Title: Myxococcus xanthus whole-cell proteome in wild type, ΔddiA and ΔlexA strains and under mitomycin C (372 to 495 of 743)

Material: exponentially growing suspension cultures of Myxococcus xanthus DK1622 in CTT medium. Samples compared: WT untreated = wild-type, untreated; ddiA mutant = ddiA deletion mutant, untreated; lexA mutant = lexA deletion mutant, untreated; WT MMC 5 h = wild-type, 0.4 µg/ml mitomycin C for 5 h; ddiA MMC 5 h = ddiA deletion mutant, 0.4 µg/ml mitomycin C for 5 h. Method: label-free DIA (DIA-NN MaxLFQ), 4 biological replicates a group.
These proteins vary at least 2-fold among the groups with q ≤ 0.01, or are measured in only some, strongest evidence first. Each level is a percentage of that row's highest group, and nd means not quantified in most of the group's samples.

{"gene": "MXAN_7001", "protein name": "Response regulator", "WT untreated": 44, "ddiA mutant": 56, "lexA mutant": 25, "WT MMC 5 h": 77, "ddiA MMC 5 h": 100}
{"gene": "MXAN_5841", "protein name": "Enoyl-CoA hydratase/isomerase family protein", "WT untreated": 68, "ddiA mutant": 48, "lexA mutant": 100, "WT MMC 5 h": 73, "ddiA MMC 5 h": 54}
{"gene": "MXAN_3378", "protein name": "Outer membrane protein beta-barrel domain-containing protein", "WT untreated": 66, "ddiA mutant": 73, "lexA mutant": 28, "WT MMC 5 h": 100, "ddiA MMC 5 h": 85}
{"gene": "MXAN_2639", "protein name": "DUF3108 domain-containing protein", "WT untreated": 100, "ddiA mutant": 85, "lexA mutant": 39, "WT MMC 5 h": 88, "ddiA MMC 5 h": 72}
{"gene": "MXAN_4589", "protein name": "PEGA domain-containing protein", "WT untreated": 99, "ddiA mutant": 100, "lexA mutant": 48, "WT MMC 5 h": 96, "ddiA MMC 5 h": 100}
{"gene": "pkn1", "protein name": "Serine/threonine-protein kinase PKN1", "WT untreated": 89, "ddiA mutant": 100, "lexA mutant": 45, "WT MMC 5 h": 80, "ddiA MMC 5 h": 81}
{"gene": "MXAN_1283", "protein name": "Putative 3-isopropylmalate dehydrogenase", "WT untreated": 70, "ddiA mutant": 72, "lexA mutant": 25, "WT MMC 5 h": 81, "ddiA MMC 5 h": 100}
{"gene": "MXAN_4033", "protein name": "Uncharacterized protein", "WT untreated": 58, "ddiA mutant": 100, "lexA mutant": 45, "WT MMC 5 h": 23, "ddiA MMC 5 h": 32}
{"gene": "MXAN_3390", "protein name": "Fatty acid desaturase family protein", "WT untreated": 91, "ddiA mutant": 83, "lexA mutant": 47, "WT MMC 5 h": 100, "ddiA MMC 5 h": 89}
{"gene": "MXAN_0678", "protein name": "Oxidoreductase, aldo/keto reductase family", "WT untreated": 92, "ddiA mutant": 86, "lexA mutant": 41, "WT MMC 5 h": 95, "ddiA MMC 5 h": 100}
{"gene": "MXAN_1566", "protein name": "Uncharacterized protein", "WT untreated": 70, "ddiA mutant": 100, "lexA mutant": 40, "WT MMC 5 h": 52, "ddiA MMC 5 h": 69}
{"gene": "MXAN_1164", "protein name": "GAF domain protein", "WT untreated": 95, "ddiA mutant": 100, "lexA mutant": 31, "WT MMC 5 h": 60, "ddiA MMC 5 h": 48}
{"gene": "MXAN_5297", "protein name": "Putative lipoprotein", "WT untreated": 49, "ddiA mutant": 100, "lexA mutant": 44, "WT MMC 5 h": 43, "ddiA MMC 5 h": 84}
{"gene": "MXAN_4601", "protein name": "Non-ribosomal peptide synthase", "WT untreated": 78, "ddiA mutant": 100, "lexA mutant": 38, "WT MMC 5 h": 66, "ddiA MMC 5 h": 83}
{"gene": "MXAN_4357", "protein name": "Pirin family protein", "WT untreated": 100, "ddiA mutant": 48, "lexA mutant": 75, "WT MMC 5 h": 97, "ddiA MMC 5 h": 43}
{"gene": "MXAN_6948", "protein name": "Putative chemotaxis protein methyltransferase CheR", "WT untreated": 60, "ddiA mutant": 100, "lexA mutant": 31, "WT MMC 5 h": 47, "ddiA MMC 5 h": 58}
{"gene": "rnpA", "protein name": "Ribonuclease P protein component", "WT untreated": 52, "ddiA mutant": 40, "lexA mutant": 100, "WT MMC 5 h": 48, "ddiA MMC 5 h": 60}
{"gene": "MXAN_3408", "protein name": "Conserved domain protein", "WT untreated": 42, "ddiA mutant": 100, "lexA mutant": 67, "WT MMC 5 h": 28, "ddiA MMC 5 h": 57}
{"gene": "MXAN_5003", "protein name": "Iron-sulfur cluster assembly accessory protein", "WT untreated": 75, "ddiA mutant": 100, "lexA mutant": 41, "WT MMC 5 h": 50, "ddiA MMC 5 h": 51}
{"gene": "pyc", "protein name": "Pyruvate carboxylase", "WT untreated": 72, "ddiA mutant": 100, "lexA mutant": 28, "WT MMC 5 h": 72, "ddiA MMC 5 h": 71}
{"gene": "MXAN_6104", "protein name": "Response regulatory domain-containing protein", "WT untreated": 80, "ddiA mutant": 53, "lexA mutant": 100, "WT MMC 5 h": 52, "ddiA MMC 5 h": 37}
{"gene": "MXAN_6755", "protein name": "4-vinyl reductase 4VR domain-containing protein", "WT untreated": 79, "ddiA mutant": 93, "lexA mutant": 47, "WT MMC 5 h": 94, "ddiA MMC 5 h": 100}
{"gene": "topB", "protein name": "DNA topoisomerase", "WT untreated": 46, "ddiA mutant": 49, "lexA mutant": 52, "WT MMC 5 h": 62, "ddiA MMC 5 h": 100}
{"gene": "MXAN_6296", "protein name": "Response regulator", "WT untreated": 56, "ddiA mutant": 100, "lexA mutant": "nd", "WT MMC 5 h": 27, "ddiA MMC 5 h": 32}
{"gene": "MXAN_7369", "protein name": "DNA-binding protein", "WT untreated": 69, "ddiA mutant": 100, "lexA mutant": "nd", "WT MMC 5 h": 35, "ddiA MMC 5 h": 64}
{"gene": "MXAN_1279", "protein name": "Response regulator", "WT untreated": 49, "ddiA mutant": 100, "lexA mutant": 32, "WT MMC 5 h": 28, "ddiA MMC 5 h": 71}
{"gene": "MXAN_3879", "protein name": "Sensory box sensor histidine kinase/response regulator", "WT untreated": 88, "ddiA mutant": 100, "lexA mutant": 39, "WT MMC 5 h": 70, "ddiA MMC 5 h": 75}
{"gene": "MXAN_5506", "protein name": "RNA polymerase sigma-70 factor, ECF subfamily", "WT untreated": 83, "ddiA mutant": 100, "lexA mutant": 39, "WT MMC 5 h": 70, "ddiA MMC 5 h": 75}
{"gene": "MXAN_3498", "protein name": "tRNA nucleotidyltransferase/poly(A) polymerase family protein", "WT untreated": 65, "ddiA mutant": 50, "lexA mutant": 100, "WT MMC 5 h": 70, "ddiA MMC 5 h": 63}
{"gene": "MXAN_2277", "protein name": "Putative lipoprotein", "WT untreated": 45, "ddiA mutant": 27, "lexA mutant": 86, "WT MMC 5 h": 52, "ddiA MMC 5 h": 100}
{"gene": "MXAN_6649", "protein name": "Uncharacterized protein", "WT untreated": 62, "ddiA mutant": 100, "lexA mutant": 52, "WT MMC 5 h": 41, "ddiA MMC 5 h": 63}
{"gene": "pkn5", "protein name": "Serine/threonine protein kinase Pkn5", "WT untreated": 43, "ddiA mutant": 75, "lexA mutant": 100, "WT MMC 5 h": 40, "ddiA MMC 5 h": 68}
{"gene": "MXAN_3411", "protein name": "Uncharacterized protein", "WT untreated": 100, "ddiA mutant": 92, "lexA mutant": 40, "WT MMC 5 h": 68, "ddiA MMC 5 h": 65}
{"gene": "MXAN_2554", "protein name": "Oxidoreductase, short chain dehydrogenase/reductase family", "WT untreated": 56, "ddiA mutant": 45, "lexA mutant": 30, "WT MMC 5 h": 100, "ddiA MMC 5 h": 91}
{"gene": "MXAN_6536", "protein name": "Antioxidant, AhpC/Tsa family", "WT untreated": 70, "ddiA mutant": 100, "lexA mutant": 73, "WT MMC 5 h": 39, "ddiA MMC 5 h": 61}
{"gene": "MXAN_6369", "protein name": "Transcriptional regulator, TetR family", "WT untreated": 82, "ddiA mutant": 36, "lexA mutant": 59, "WT MMC 5 h": 100, "ddiA MMC 5 h": 68}
{"gene": "MXAN_5337", "protein name": "Putative lipoprotein", "WT untreated": 65, "ddiA mutant": 53, "lexA mutant": 100, "WT MMC 5 h": 65, "ddiA MMC 5 h": 49}
{"gene": "MXAN_1371", "protein name": "Peptidyl-tRNA hydrolase domain protein", "WT untreated": 31, "ddiA mutant": 41, "lexA mutant": 100, "WT MMC 5 h": 28, "ddiA MMC 5 h": 26}
{"gene": "MXAN_0945", "protein name": "Tetratricopeptide repeat protein", "WT untreated": 42, "ddiA mutant": 33, "lexA mutant": 100, "WT MMC 5 h": 43, "ddiA MMC 5 h": 34}
{"gene": "MXAN_4410", "protein name": "Cephalosporin hydroxylase family protein", "WT untreated": 96, "ddiA mutant": 100, "lexA mutant": 45, "WT MMC 5 h": 83, "ddiA MMC 5 h": 93}
{"gene": "MXAN_0363", "protein name": "Cytochrome c domain-containing protein", "WT untreated": 37, "ddiA mutant": 100, "lexA mutant": 41, "WT MMC 5 h": 44, "ddiA MMC 5 h": 55}
{"gene": "MXAN_5625", "protein name": "Putative membrane protein", "WT untreated": 93, "ddiA mutant": 66, "lexA mutant": 100, "WT MMC 5 h": 79, "ddiA MMC 5 h": 39}
{"gene": "MXAN_2489", "protein name": "YdhG-like domain-containing protein", "WT untreated": 80, "ddiA mutant": 88, "lexA mutant": 39, "WT MMC 5 h": 88, "ddiA MMC 5 h": 100}
{"gene": "MXAN_6492", "protein name": "Oxidoreductase, Gfo/Idh/MocA family", "WT untreated": 100, "ddiA mutant": 92, "lexA mutant": 31, "WT MMC 5 h": 84, "ddiA MMC 5 h": 81}
{"gene": "MXAN_3921", "protein name": "Cytochrome c family protein", "WT untreated": 69, "ddiA mutant": 68, "lexA mutant": 39, "WT MMC 5 h": 85, "ddiA MMC 5 h": 100}
{"gene": "MXAN_0833", "protein name": "PilZ domain-containing protein", "WT untreated": 61, "ddiA mutant": 100, "lexA mutant": 26, "WT MMC 5 h": 27, "ddiA MMC 5 h": 44}
{"gene": "MXAN_5749", "protein name": "Uncharacterized protein", "WT untreated": 58, "ddiA mutant": 100, "lexA mutant": 68, "WT MMC 5 h": 46, "ddiA MMC 5 h": 65}
{"gene": "MXAN_1892", "protein name": "Putative serine/threonine protein kinase", "WT untreated": 44, "ddiA mutant": 44, "lexA mutant": 100, "WT MMC 5 h": 40, "ddiA MMC 5 h": 44}
{"gene": "MXAN_2792", "protein name": "Putative lipoprotein", "WT untreated": 70, "ddiA mutant": 94, "lexA mutant": 48, "WT MMC 5 h": 78, "ddiA MMC 5 h": 100}
{"gene": "MXAN_2307", "protein name": "LysM domain protein", "WT untreated": 100, "ddiA mutant": 67, "lexA mutant": "nd", "WT MMC 5 h": 48, "ddiA MMC 5 h": 28}
{"gene": "MXAN_7463", "protein name": "Putative alanine dehydrogenase", "WT untreated": 55, "ddiA mutant": 100, "lexA mutant": 51, "WT MMC 5 h": 41, "ddiA MMC 5 h": 66}
{"gene": "pdcA", "protein name": "Penicillin-resistant DD-carboxypeptidase", "WT untreated": 100, "ddiA mutant": 90, "lexA mutant": 45, "WT MMC 5 h": 88, "ddiA MMC 5 h": 85}
{"gene": "MXAN_4192", "protein name": "4'-phosphopantetheinyl transferase family protein", "WT untreated": 46, "ddiA mutant": 71, "lexA mutant": 100, "WT MMC 5 h": 45, "ddiA MMC 5 h": 67}
{"gene": "popD", "protein name": "PopC secretion inhibitor", "WT untreated": 71, "ddiA mutant": 100, "lexA mutant": "nd", "WT MMC 5 h": 25, "ddiA MMC 5 h": 33}
{"gene": "MXAN_5626", "protein name": "Uncharacterized protein", "WT untreated": 38, "ddiA mutant": 100, "lexA mutant": 23, "WT MMC 5 h": 26, "ddiA MMC 5 h": 48}
{"gene": "MXAN_2146", "protein name": "Putative binding protein", "WT untreated": 100, "ddiA mutant": 91, "lexA mutant": 28, "WT MMC 5 h": 68, "ddiA MMC 5 h": 57}
{"gene": "MXAN_7253", "protein name": "DUF2378 family protein", "WT untreated": 50, "ddiA mutant": 100, "lexA mutant": 30, "WT MMC 5 h": 47, "ddiA MMC 5 h": 77}
{"gene": "MXAN_1709", "protein name": "Putative DNA-binding regulatory protein", "WT untreated": 75, "ddiA mutant": 100, "lexA mutant": 41, "WT MMC 5 h": 68, "ddiA MMC 5 h": 84}
{"gene": "MXAN_0399", "protein name": "Histidine kinase", "WT untreated": 76, "ddiA mutant": 100, "lexA mutant": 34, "WT MMC 5 h": 69, "ddiA MMC 5 h": 99}
{"gene": "MXAN_1419", "protein name": "Uncharacterized protein", "WT untreated": "nd", "ddiA mutant": "nd", "lexA mutant": 100, "WT MMC 5 h": "nd", "ddiA MMC 5 h": 19}
{"gene": "MXAN_6049", "protein name": "Fatty acid desaturase family protein", "WT untreated": 99, "ddiA mutant": 95, "lexA mutant": 31, "WT MMC 5 h": 100, "ddiA MMC 5 h": 83}
{"gene": "MXAN_6120", "protein name": "Microbial-type PARG catalytic domain-containing protein", "WT untreated": 51, "ddiA mutant": 38, "lexA mutant": 100, "WT MMC 5 h": 73, "ddiA MMC 5 h": 85}
{"gene": "MXAN_5488", "protein name": "Uncharacterized protein", "WT untreated": 73, "ddiA mutant": 45, "lexA mutant": 61, "WT MMC 5 h": 100, "ddiA MMC 5 h": 85}
{"gene": "MXAN_5588", "protein name": "Uncharacterized protein", "WT untreated": 96, "ddiA mutant": 81, "lexA mutant": 39, "WT MMC 5 h": 100, "ddiA MMC 5 h": 30}
{"gene": "MXAN_1366", "protein name": "Uncharacterized protein", "WT untreated": 96, "ddiA mutant": 97, "lexA mutant": 48, "WT MMC 5 h": 100, "ddiA MMC 5 h": 94}
{"gene": "MXAN_4748", "protein name": "3-hydroxyisobutyrate dehydrogenase family protein", "WT untreated": 80, "ddiA mutant": 75, "lexA mutant": 49, "WT MMC 5 h": 100, "ddiA MMC 5 h": 89}
{"gene": "MXAN_6085", "protein name": "Photosynthetic protein synthase I", "WT untreated": 100, "ddiA mutant": 75, "lexA mutant": 42, "WT MMC 5 h": 83, "ddiA MMC 5 h": 84}
{"gene": "MXAN_3758", "protein name": "YtxH domain-containing protein", "WT untreated": 29, "ddiA mutant": 18, "lexA mutant": "nd", "WT MMC 5 h": 100, "ddiA MMC 5 h": 39}
{"gene": "MXAN_5858", "protein name": "Probable cation:acetate symporter ActP", "WT untreated": 37, "ddiA mutant": 45, "lexA mutant": 45, "WT MMC 5 h": 59, "ddiA MMC 5 h": 100}
{"gene": "MXAN_2944", "protein name": "Uncharacterized protein", "WT untreated": 19, "ddiA mutant": 67, "lexA mutant": 100, "WT MMC 5 h": 27, "ddiA MMC 5 h": 66}
{"gene": "cmk", "protein name": "Cytidylate kinase", "WT untreated": 45, "ddiA mutant": 100, "lexA mutant": 78, "WT MMC 5 h": 38, "ddiA MMC 5 h": 61}
{"gene": "MXAN_5485", "protein name": "Pectinacetylesterase", "WT untreated": 74, "ddiA mutant": 100, "lexA mutant": "nd", "WT MMC 5 h": 33, "ddiA MMC 5 h": 38}
{"gene": "MXAN_5408", "protein name": "SbsA Ig-like domain-containing protein", "WT untreated": 66, "ddiA mutant": 73, "lexA mutant": 43, "WT MMC 5 h": 91, "ddiA MMC 5 h": 100}
{"gene": "MXAN_5727", "protein name": "Uncharacterized protein", "WT untreated": 50, "ddiA mutant": 100, "lexA mutant": 89, "WT MMC 5 h": 36, "ddiA MMC 5 h": 58}
{"gene": "MXAN_1672", "protein name": "Lipoprotein", "WT untreated": 93, "ddiA mutant": 100, "lexA mutant": 27, "WT MMC 5 h": 81, "ddiA MMC 5 h": 75}
{"gene": "MXAN_6981", "protein name": "Uncharacterized protein", "WT untreated": 64, "ddiA mutant": 49, "lexA mutant": 100, "WT MMC 5 h": 67, "ddiA MMC 5 h": 69}
{"gene": "MXAN_3534", "protein name": "Iron-containing redox enzyme family protein", "WT untreated": 84, "ddiA mutant": 100, "lexA mutant": 42, "WT MMC 5 h": 68, "ddiA MMC 5 h": 94}
{"gene": "MXAN_3237", "protein name": "Uncharacterized protein", "WT untreated": 87, "ddiA mutant": 98, "lexA mutant": 46, "WT MMC 5 h": 85, "ddiA MMC 5 h": 100}
{"gene": "MXAN_2438", "protein name": "Type III secretion apparatus protein, YscI/HrpB family", "WT untreated": 45, "ddiA mutant": 100, "lexA mutant": 41, "WT MMC 5 h": 28, "ddiA MMC 5 h": 47}
{"gene": "MXAN_2501", "protein name": "Sigma-54 dependent transcriptional regulator, Fis family", "WT untreated": 59, "ddiA mutant": 74, "lexA mutant": 100, "WT MMC 5 h": 46, "ddiA MMC 5 h": 64}
{"gene": "dnaB", "protein name": "Replicative DNA helicase", "WT untreated": 47, "ddiA mutant": 74, "lexA mutant": 61, "WT MMC 5 h": 58, "ddiA MMC 5 h": 100}
{"gene": "MXAN_4412", "protein name": "Protein arginine N-methyltransferase domain-containing protein", "WT untreated": 83, "ddiA mutant": 89, "lexA mutant": 38, "WT MMC 5 h": 83, "ddiA MMC 5 h": 100}
{"gene": "MXAN_6652", "protein name": "Putative lipoprotein", "WT untreated": 53, "ddiA mutant": 48, "lexA mutant": 57, "WT MMC 5 h": 95, "ddiA MMC 5 h": 100}
{"gene": "MXAN_7415", "protein name": "Bacterial sugar transferase", "WT untreated": 100, "ddiA mutant": 82, "lexA mutant": 24, "WT MMC 5 h": 77, "ddiA MMC 5 h": 69}
{"gene": "MXAN_7088", "protein name": "Uncharacterized protein", "WT untreated": 93, "ddiA mutant": 100, "lexA mutant": 49, "WT MMC 5 h": 94, "ddiA MMC 5 h": 96}
{"gene": "MXAN_1591", "protein name": "Helicase HerA central domain-containing protein", "WT untreated": 72, "ddiA mutant": 100, "lexA mutant": 37, "WT MMC 5 h": 61, "ddiA MMC 5 h": 92}
{"gene": "MXAN_6709", "protein name": "Putative lipoprotein", "WT untreated": 92, "ddiA mutant": 74, "lexA mutant": 29, "WT MMC 5 h": 100, "ddiA MMC 5 h": 82}
{"gene": "MXAN_1378", "protein name": "Response regulator", "WT untreated": 82, "ddiA mutant": 84, "lexA mutant": 31, "WT MMC 5 h": 100, "ddiA MMC 5 h": 71}
{"gene": "MXAN_2444", "protein name": "Flagellar hook-length control protein-like C-terminal domain-containing protein", "WT untreated": 44, "ddiA mutant": 100, "lexA mutant": 55, "WT MMC 5 h": 31, "ddiA MMC 5 h": 62}
{"gene": "MXAN_2596", "protein name": "Serine/threonine protein kinase", "WT untreated": 92, "ddiA mutant": 100, "lexA mutant": 50, "WT MMC 5 h": 71, "ddiA MMC 5 h": 70}
{"gene": "MXAN_1232", "protein name": "DUF2381 family protein", "WT untreated": 64, "ddiA mutant": 48, "lexA mutant": 100, "WT MMC 5 h": 59, "ddiA MMC 5 h": 47}
{"gene": "MXAN_3394", "protein name": "Ferritin-like domain-containing protein", "WT untreated": 77, "ddiA mutant": 100, "lexA mutant": 35, "WT MMC 5 h": 65, "ddiA MMC 5 h": 52}
{"gene": "MXAN_2573", "protein name": "DUF2325 domain-containing protein", "WT untreated": 60, "ddiA mutant": 64, "lexA mutant": 100, "WT MMC 5 h": 40, "ddiA MMC 5 h": 37}
{"gene": "MXAN_3906", "protein name": "Putative lipoprotein", "WT untreated": 93, "ddiA mutant": 73, "lexA mutant": 39, "WT MMC 5 h": 100, "ddiA MMC 5 h": 93}
{"gene": "MXAN_4695", "protein name": "SpoIID/LytB domain protein", "WT untreated": 90, "ddiA mutant": 100, "lexA mutant": 68, "WT MMC 5 h": 54, "ddiA MMC 5 h": 40}
{"gene": "MXAN_2486", "protein name": "Lipoprotein", "WT untreated": 84, "ddiA mutant": 83, "lexA mutant": 34, "WT MMC 5 h": 100, "ddiA MMC 5 h": 94}
{"gene": "MXAN_5288", "protein name": "Uncharacterized protein", "WT untreated": 58, "ddiA mutant": 100, "lexA mutant": 58, "WT MMC 5 h": 43, "ddiA MMC 5 h": 60}
{"gene": "MXAN_3497", "protein name": "Bacterial transcriptional activator domain-containing protein", "WT untreated": 61, "ddiA mutant": 100, "lexA mutant": 43, "WT MMC 5 h": 38, "ddiA MMC 5 h": 51}
{"gene": "MXAN_3624", "protein name": "Lantibiotic dehydratase N-terminal domain-containing protein", "WT untreated": 100, "ddiA mutant": 99, "lexA mutant": 44, "WT MMC 5 h": 74, "ddiA MMC 5 h": 76}
{"gene": "MXAN_4362", "protein name": "TIGR04563 family protein", "WT untreated": 70, "ddiA mutant": 100, "lexA mutant": 60, "WT MMC 5 h": 43, "ddiA MMC 5 h": 38}
{"gene": "ffh", "protein name": "Signal recognition particle protein", "WT untreated": 66, "ddiA mutant": 100, "lexA mutant": 84, "WT MMC 5 h": 47, "ddiA MMC 5 h": 80}
{"gene": "MXAN_0606", "protein name": "Transporter, small conductance mechanosensitive ion channel (MscS) family", "WT untreated": 95, "ddiA mutant": 93, "lexA mutant": 44, "WT MMC 5 h": 80, "ddiA MMC 5 h": 100}
{"gene": "grpE", "protein name": "Protein GrpE", "WT untreated": 64, "ddiA mutant": 100, "lexA mutant": 76, "WT MMC 5 h": 44, "ddiA MMC 5 h": 63}
{"gene": "MXAN_4072", "protein name": "DNA-binding response regulator, LuxR family", "WT untreated": 66, "ddiA mutant": 100, "lexA mutant": 75, "WT MMC 5 h": 43, "ddiA MMC 5 h": 71}
{"gene": "MXAN_4525", "protein name": "Non-ribosomal peptide synthase MxaA", "WT untreated": 100, "ddiA mutant": 98, "lexA mutant": 44, "WT MMC 5 h": 84, "ddiA MMC 5 h": 72}
{"gene": "MXAN_3920", "protein name": "Putative sporulation initiation inhibitor protein", "WT untreated": 50, "ddiA mutant": 72, "lexA mutant": 100, "WT MMC 5 h": 43, "ddiA MMC 5 h": 67}
{"gene": "MXAN_5242", "protein name": "Uncharacterized protein", "WT untreated": 53, "ddiA mutant": 82, "lexA mutant": 30, "WT MMC 5 h": 58, "ddiA MMC 5 h": 100}
{"gene": "MXAN_6404", "protein name": "Uncharacterized protein TP-0789 domain-containing protein", "WT untreated": 54, "ddiA mutant": 31, "lexA mutant": 52, "WT MMC 5 h": 100, "ddiA MMC 5 h": 73}
{"gene": "MXAN_5581", "protein name": "Putative lipoprotein", "WT untreated": 100, "ddiA mutant": 91, "lexA mutant": 28, "WT MMC 5 h": 68, "ddiA MMC 5 h": 64}
{"gene": "MXAN_4108", "protein name": "Putative lipoprotein", "WT untreated": 75, "ddiA mutant": 100, "lexA mutant": 42, "WT MMC 5 h": 79, "ddiA MMC 5 h": 81}
{"gene": "treZ", "protein name": "Malto-oligosyltrehalose trehalohydrolase", "WT untreated": 77, "ddiA mutant": 100, "lexA mutant": 47, "WT MMC 5 h": 87, "ddiA MMC 5 h": 88}
{"gene": "MXAN_5965", "protein name": "SCP domain-containing protein", "WT untreated": 47, "ddiA mutant": 94, "lexA mutant": "nd", "WT MMC 5 h": 77, "ddiA MMC 5 h": 100}
{"gene": "MXAN_0158", "protein name": "Hydrolase, alpha/beta fold family", "WT untreated": 79, "ddiA mutant": 76, "lexA mutant": 44, "WT MMC 5 h": 80, "ddiA MMC 5 h": 100}
{"gene": "MXAN_4405", "protein name": "Peptide synthetase", "WT untreated": 70, "ddiA mutant": 100, "lexA mutant": "nd", "WT MMC 5 h": 41, "ddiA MMC 5 h": 45}
{"gene": "cspD", "protein name": "Cold-shock protein CspD", "WT untreated": 83, "ddiA mutant": 100, "lexA mutant": 49, "WT MMC 5 h": 58, "ddiA MMC 5 h": 49}
{"gene": "MXAN_2649", "protein name": "PilZ domain-containing protein", "WT untreated": 58, "ddiA mutant": 48, "lexA mutant": 100, "WT MMC 5 h": 53, "ddiA MMC 5 h": 60}
{"gene": "MXAN_6939", "protein name": "Uncharacterized protein", "WT untreated": 100, "ddiA mutant": 82, "lexA mutant": 34, "WT MMC 5 h": 73, "ddiA MMC 5 h": 73}
{"gene": "MXAN_0816", "protein name": "Uncharacterized protein", "WT untreated": 74, "ddiA mutant": 84, "lexA mutant": 48, "WT MMC 5 h": 81, "ddiA MMC 5 h": 100}
{"gene": "MXAN_1412", "protein name": "Putative serine/threonine protein phosphatase", "WT untreated": 83, "ddiA mutant": 100, "lexA mutant": 49, "WT MMC 5 h": 75, "ddiA MMC 5 h": 81}
{"gene": "MXAN_2802", "protein name": "Methyltransferase domain-containing protein", "WT untreated": 93, "ddiA mutant": 100, "lexA mutant": 34, "WT MMC 5 h": 80, "ddiA MMC 5 h": 81}
{"gene": "MXAN_3888", "protein name": "DUF3616 domain-containing protein", "WT untreated": 89, "ddiA mutant": 100, "lexA mutant": 37, "WT MMC 5 h": 88, "ddiA MMC 5 h": 81}
{"gene": "MXAN_2601", "protein name": "Conserved domain protein", "WT untreated": 57, "ddiA mutant": 100, "lexA mutant": 86, "WT MMC 5 h": 47, "ddiA MMC 5 h": 100}
{"gene": "atpB", "protein name": "ATP synthase subunit a", "WT untreated": 54, "ddiA mutant": 46, "lexA mutant": 100, "WT MMC 5 h": 59, "ddiA MMC 5 h": 99}
{"gene": "MXAN_4864", "protein name": "DEAD/DEAH box helicase", "WT untreated": 61, "ddiA mutant": 85, "lexA mutant": 100, "WT MMC 5 h": 49, "ddiA MMC 5 h": 68}